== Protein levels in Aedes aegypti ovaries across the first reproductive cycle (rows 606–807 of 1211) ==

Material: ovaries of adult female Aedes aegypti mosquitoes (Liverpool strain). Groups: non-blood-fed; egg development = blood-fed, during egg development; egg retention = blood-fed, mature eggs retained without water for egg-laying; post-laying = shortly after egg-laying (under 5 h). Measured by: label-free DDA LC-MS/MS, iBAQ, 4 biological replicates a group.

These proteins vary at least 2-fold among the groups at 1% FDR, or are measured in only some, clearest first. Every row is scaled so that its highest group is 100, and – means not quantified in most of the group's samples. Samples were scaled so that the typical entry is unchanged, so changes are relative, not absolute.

gene_or_accession	description	non-blood-fed	egg development	egg retention	post-laying
XP_001661660.2	translation initiation factor eIF-2B subunit gamma	100	10	17	36
XP_021710660.1	flotillin-2 isoform X2	9	–	–	100
XP_001662409.1	actin-related protein 3	37	19	30	100
XP_021704388.1	serine protease 42 isoform X2	12	–	100	95
XP_021705652.1	regulator of microtubule dynamics protein 1 isoform X3	21	67	100	30
XP_001652340.2	cullin-2	12	84	100	14
XP_021696504.1	replication factor C subunit 2	–	14	100	6
XP_001650850.1	annexin B10	91	–	12	100
XP_001659136.1	protein disulfide-isomerase A5	13	100	68	30
XP_021705817.1	nuclear transcription factor Y subunit alpha	100	–	–	9
XP_021709534.1	fibulin-2 isoform X2	7	20	6	100
XP_021700286.1	uncharacterized protein LOC110676505	11	21	17	100
XP_001650832.1	phosphoribosylformylglycinamidine synthase	100	18	33	39
XP_021703520.1	major latex allergen Hev b 5	8	–	91	100
XP_021701796.1	microsomal triglyceride transfer protein large subunit isoform X2	12	53	100	11
XP_001655929.1	myosin light chain alkali isoform X1	26	21	33	100
XP_001648564.1	CDGSH iron-sulfur domain-containing protein 3, mitochondrial	100	29	15	71
XP_021711486.1	GTP-binding protein Rheb homolog	49	–	100	16
XP_001651220.2	protein PRRC1	100	13	20	70
XP_001664192.2	ER membrane protein complex subunit 8/9 homolog	7	100	–	–
XP_021695260.1	chloride intracellular channel exc-4 isoform X3	31	23	35	100
XP_021697070.1	probable aminoacyl tRNA synthase complex-interacting multifunctional protein 2 isoform X3	85	11	26	100
XP_021695781.1	27 kDa hemolymph protein	13	95	–	100
XP_001660557.1	GTP-binding protein SAR1	19	100	32	48
XP_001662668.2	uncharacterized protein LOC5576475	–	–	32	100
XP_001654186.1	glutamine synthetase 1, mitochondrial	–	–	9	100
XP_021707869.1	methylthioribose-1-phosphate isomerase	100	20	21	64
XP_001662536.1	glucosidase 2 subunit beta	23	100	47	10
XP_001662456.2	zinc finger protein ZPR1	20	100	–	14
XP_021706289.1	host cell factor isoform X2	100	27	11	68
XP_021707902.1	uncharacterized protein LOC110678808	7	39	100	31
XP_001652073.1	troponin C isoform X2	19	34	51	100
XP_001658264.2	nidogen-2	51	18	16	100
XP_001658262.2	uncharacterized protein LOC5568940 isoform X2	31	72	100	43
XP_001649076.2mimitin	mimitin, mitochondrial	15	100	–	10
XP_021706822.1	SET and MYND domain-containing protein 4	100	16	31	10
XP_021713406.1	DNA topoisomerase I, mitochondrial	10	33	–	100
XP_021700501.1	microtubule-associated protein futsch isoform X1	39	24	19	100
XP_001655006.1	protein SET	100	39	26	32
XP_001647870.2	serine protease easter	–	30	100	7
XP_001655468.1	mitochondrial import inner membrane translocase subunit Tim9	26	66	100	20
XP_001659009.1	uncharacterized protein LOC5570230	26	25	100	12
XP_021698410.1	protein CutA homolog isoform X2	42	55	100	22
XP_021713040.1	DNA polymerase alpha subunit B	100	10	–	11
XP_021707625.1	ADP-ribosylation factor 1	26	100	83	66
XP_021710373.1	protein disulfide-isomerase A6 homolog	17	100	81	27
XP_001650915.1	60S ribosomal protein L38	37	100	42	28
XP_021700839.1	sepiapterin reductase	25	24	100	34
XP_001663319.1	Na(+)/H(+) exchange regulatory cofactor NHE-RF1	17	63	97	100
XP_021712235.1	peptidyl-prolyl cis-trans isomerase-like	31	62	100	35
XP_001662150.1	L-lactate dehydrogenase	14	–	28	100
XP_001648600.1	membrane-associated progesterone receptor component 1	19	–	–	100
XP_001656515.2	inorganic pyrophosphatase isoform X1	100	21	12	51
XP_001654000.2	influenza virus NS1A-binding protein isoform X2	100	13	33	64
XP_001652323.1	myophilin	29	51	44	100
XP_021701535.1	transcription factor A, mitochondrial	43	100	22	24
XP_001659963.1actin	actin, muscle	47	31	33	100
XP_001656452.2	probable isocitrate dehydrogenase	54	10	8	100
XP_001656483.2	low molecular weight phosphotyrosine protein phosphatase 1	22	42	100	19
XP_001661956.1	protein cup isoform X2	67	60	100	21
XP_021705498.1	uncharacterized protein LOC5576654	10	–	–	100
XP_001657314.2	uncharacterized protein LOC5579115	60	18	25	100
XP_021707232.1	actin-related protein 2/3 complex subunit 4	45	25	8	100
XP_001661437.2	ubiquitin carboxyl-terminal hydrolase 45	100	14	31	97
XP_021701276.1	sodium/potassium-transporting ATPase subunit beta-2	9	–	–	100
XP_021698815.1	protein lingerer isoform X11	31	100	38	14
XP_021712922.1	SUMO-conjugating enzyme UBC9-B	15	52	100	31
XP_001651292.1	UPF0587 protein GA18326	42	96	100	24
XP_001654345.1	four and a half LIM domains protein 2 isoform X2	46	13	15	100
XP_001662644.1	proliferating cell nuclear antigen	28	42	100	24
XP_021705664.1	UPF0488 protein CG14286	100	–	–	15
XP_021709146.1	serine/threonine-protein phosphatase PP1-beta catalytic subunit isoform X2	51	20	29	100
XP_011493503.2	H/ACA ribonucleoprotein complex subunit 1	100	30	–	46
XP_001660225.2	apolipoprotein D	40	100	97	14
XP_001663434.1	importin subunit beta isoform X2	70	28	100	53
XP_021694733.1	acyl-CoA-binding protein	44	70	100	19
XP_021704065.1	AP-2 complex subunit alpha	60	15	12	100
YP_009389262.1	cytochrome c oxidase subunit II (mitochondrion)	22	15	9	100
XP_011493402.1	12 kDa FK506-binding protein	50	100	89	28
XP_001648857.2	translin	100	31	36	43
XP_001662009.2	FACT complex subunit spt16 isoform X2	100	14	38	83
XP_001656026.2	tubulin beta-3 chain	15	100	27	36
XP_001650293.2	RNA-binding protein squid	75	100	20	19
XP_001664232.2	ketimine reductase mu-crystallin	100	32	80	18
XP_001658696.2	ran GTPase-activating protein	100	26	36	81
XP_021706629.16-phosphogluconatedehydrog	6-phosphogluconate dehydrogenase, decarboxylating	32	50	100	32
XP_021697429.1	guanine nucleotide-binding protein subunit beta-1	27	–	–	100
XP_021696772.1	peroxiredoxin-2	9	100	63	96
XP_001652434.1	probable prefoldin subunit 6	54	100	46	21
XP_021704445.1	RNMT-activating mini protein	11	100	–	57
XP_021699560.1	calcium-binding mitochondrial carrier protein Aralar1 isoform X4	10	–	–	100
XP_021701996.1	collagen alpha-1(IV) chain	40	12	15	100
XP_011493719.1	catalase isoform X2	72	20	100	99
XP_021702261.1	ubiquitin carboxyl-terminal hydrolase 7	64	15	30	100
XP_021700632.1	phosphoglucomutase-2	100	15	22	44
XP_021709052.1	ATP-binding cassette sub-family F member 2	12	100	65	47
XP_001663268.1	ubiquitin carboxyl-terminal hydrolase	66	52	100	28
XP_001657235.1	protein transport protein Sec61 subunit beta	100	19	–	37
XP_001653010.1	ATP-dependent RNA helicase DDX42	100	–	11	48
XP_021702147.1	trafficking protein particle complex subunit 4	11	60	100	14
XP_021693379.1	putative aminopeptidase W07G4.4	34	32	100	41
XP_001648461.1	aldose reductase isoform X1	38	28	100	26
XP_021702576.1	myosin heavy chain, muscle	58	31	11	100
XP_021693061.1	elongin-B	29	64	100	21
XP_001657084.1	small glutamine-rich tetratricopeptide repeat-containing protein beta	40	100	40	17
XP_001657613.1	ubiquitin-fold modifier 1	24	100	61	40
XP_001650660.1	troponin C	100	30	21	85
XP_001657499.1	probable elongation factor 1-beta	54	100	70	28
XP_001658106.1	cysteine and histidine-rich domain-containing protein	100	34	17	26
XP_021708224.1	hexamerin-1.1	9	–	–	100
XP_021710130.1	BSD domain-containing protein 1-A	12	100	–	22
XP_001651516.2	mediator of RNA polymerase II transcription subunit 12 isoform X4	31	100	72	14
XP_001659180.1	proteasome inhibitor PI31 subunit	100	27	24	43
XP_021708360.1	mucin-17	11	32	100	16
XP_021701836.1	glucose-6-phosphate 1-epimerase	20	100	22	86
XP_001654994.2	bis(5-nucleosyl)-tetraphosphatase [asymmetrical]	100	18	14	66
XP_021706331.1	protein purity of essence	28	19	100	29
XP_021710290.1	uncharacterized protein LOC5574819	100	–	–	11
XP_021692994.1	chorion peroxidase	–	100	28	–
XP_001655998.2	inositol-3-phosphate synthase	–	100	38	10
XP_001660893.2	aminoacyl tRNA synthase complex-interacting multifunctional protein 1	100	48	21	61
XP_001655512.2	multifunctional methyltransferase subunit TRM112-like protein	100	17	34	14
XP_001652273.1	muscle-specific protein 20	18	21	72	100
XP_001649141.1	transketolase-like protein 2	63	38	100	31
XP_021709147.1	probable pseudouridine-5-phosphatase isoform X1	100	14	18	88
XP_001654595.2	nitric oxide synthase-interacting protein homolog	11	41	100	–
XP_021708170.1	phosphate carrier protein, mitochondrial	29	–	20	100
XP_021697086.1	N-alpha-acetyltransferase daf-31	100	16	–	21
XP_001662374.1	eukaryotic translation initiation factor 3 subunit J	38	100	44	25
XP_001659166.1	uncharacterized protein LOC5570480	100	45	30	92
XP_021706643.1	CCR4-NOT transcription complex subunit 9	16	36	100	23
XP_001658750.1	glutathione S-transferase 1	100	20	81	64
XP_001654090.1	probable small nuclear ribonucleoprotein Sm D2	100	72	28	58
XP_021710388.1	sister chromatid cohesion protein PDS5 homolog B-B	89	13	–	100
XP_001654399.1	ribonuclease H2 subunit C	16	100	71	–
XP_001653737.2	probable aminopeptidase NPEPL1	100	26	36	95
XP_001660745.2	chitinase-like protein Idgf4	22	100	96	39
XP_001652824.1	T-complex protein 1 subunit delta	28	68	100	35
XP_001659260.2	protein PBDC1	100	39	16	34
XP_021701497.1	interferon-inducible double-stranded RNA-dependent protein kinase activator A homolog isoform X1	81	26	13	100
XP_001660978.1	trifunctional purine biosynthetic protein adenosine-3	100	25	73	28
XP_001659587.1	sulfotransferase 1 family member D1	100	16	14	62
XP_001663608.2	angiopoietin-related protein 1	12	100	–	17
XP_001662239.2	probable phospholipid hydroperoxide glutathione peroxidase isoform X3	21	65	100	19
XP_021695081.1	uncharacterized protein LOC5571723 isoform X2	100	13	20	62
XP_001658844.1	bleomycin hydrolase isoform X2	30	50	100	60
XP_001654793.1	uncharacterized protein LOC5573764	16	–	–	100
XP_021705121.1	uncharacterized protein LOC5579199	100	17	12	50
XP_021704883.1	caspase	81	41	18	100
XP_001653151.2	IST1 homolog isoform X1	16	77	100	26
XP_001664282.1	translationally-controlled tumor protein homolog	53	100	63	32
XP_001659486.1	endothelial differentiation-related factor 1 homolog isoform X2	40	100	51	20
XP_021708112.1	hornerin	–	60	100	12
XP_021713023.1	glutamine synthetase 2 cytoplasmic isoform X3	–	–	100	22
XP_021701524.1	nicotinate phosphoribosyltransferase isoform X3	100	13	30	45
XP_001662725.1	aspartate aminotransferase, cytoplasmic	26	39	100	23
XP_001651544.1	heat shock protein 67B2	20	100	83	34
XP_001653344.1	probable GDP-L-fucose synthase	100	19	–	87
XP_021706608.1	40S ribosomal protein S19a	31	100	54	41
XP_001652129.1	ribosome maturation protein SBDS	63	–	20	100
XP_021712918.1	regulator of chromosome condensation-like	65	100	27	79
XP_001652933.1	40S ribosomal protein S29	23	100	29	32
XP_001650487.2	UPF0553 protein C9orf64	100	13	36	46
XP_021700844.1	GMP synthase [glutamine-hydrolyzing] isoform X2	100	25	36	49
XP_021703730.1	chromosome-associated kinesin KIF4A	–	100	20	–
XP_001651005.2	uncharacterized protein LOC5566608	22	83	100	19
XP_001653441.1	RNA polymerase II transcriptional coactivator	42	100	81	27
XP_021699489.1	coronin-6 isoform X2	67	27	15	100
XP_001659039.2	ribosomal L1 domain-containing protein CG13096	69	15	–	100
XP_021694129.1	myosin regulatory light chain sqh isoform X2	15	16	14	100
XP_001656531.1	probable prefoldin subunit 5	100	60	14	67
XP_001659123.1	myophilin	27	69	67	100
XP_001651042.1	RNA-binding protein squid isoform X4	37	100	32	47
XP_011493703.1	coatomer subunit zeta-1 isoform X2	100	98	18	80
XP_001663309.2	coatomer subunit alpha	24	53	23	100
XP_001657556.2	lysosomal aspartic protease	33	74	17	100
XP_021695253.1	DNA polymerase alpha subunit B	100	36	41	26
XP_021706802.1	fumarylacetoacetate hydrolase domain-containing protein 2A isoform X2	86	52	22	100
XP_011493157.1	uncharacterized protein LOC23687553	17	19	100	25
XP_021693309.1	NAD(P)H-hydrate epimerase isoform X2	100	25	36	39
XP_001649059.1	60S acidic ribosomal protein P2	69	100	42	27
XP_001652765.1	myosin-2 essential light chain isoform X2	24	89	66	100
XP_021693139.1	V-type proton ATPase 116 kDa subunit a isoform X5	13	–	–	100
XP_021696765.1	uncharacterized protein LOC110675610	28	15	–	100
XP_021699822.1	heterogeneous nuclear ribonucleoprotein K isoform X1	100	26	47	94
XP_001651796.1	eukaryotic translation initiation factor 3 subunit K	100	82	34	72
XP_001655652.1	nascent polypeptide-associated complex subunit alpha	63	100	62	28
XP_021708152.1	NHL repeat-containing protein 2 isoform X3	18	30	100	44
XP_001658975.1	uncharacterized protein LOC5570170	–	24	100	–
XP_021707375.1	tropomyosin-1, isoforms 9A/A/B isoform X24	22	89	37	100
XP_021712062.1	hydroxyacylglutathione hydrolase, mitochondrial isoform X2	100	22	34	36
XP_001656071.2	isoleucine--tRNA ligase, cytoplasmic	100	88	23	71
XP_001650015.1	signal recognition particle 19 kDa protein	100	–	12	32
XP_021699100.1	ubiquitin carboxyl-terminal hydrolase 64E isoform X2	47	52	100	16
XP_021693606.1	endochitinase A	62	100	19	63
XP_021693375.1	protein BCCIP homolog	100	42	20	61
XP_001658910.1	cytochrome b-c1 complex subunit 9	40	38	28	100
XP_001658541.1	RWD domain-containing protein 1	61	100	97	22
XP_001663377.1	UPF0568 protein C14orf166	100	16	–	49
XP_001662406.22-amino-3-ketobutyratecoen	2-amino-3-ketobutyrate coenzyme A ligase, mitochondrial	81	–	12	100
XP_001658431.1	short/branched chain specific acyl-CoA dehydrogenase, mitochondrial	54	18	–	100
XP_001652846.1	60S ribosomal protein L21	26	100	56	35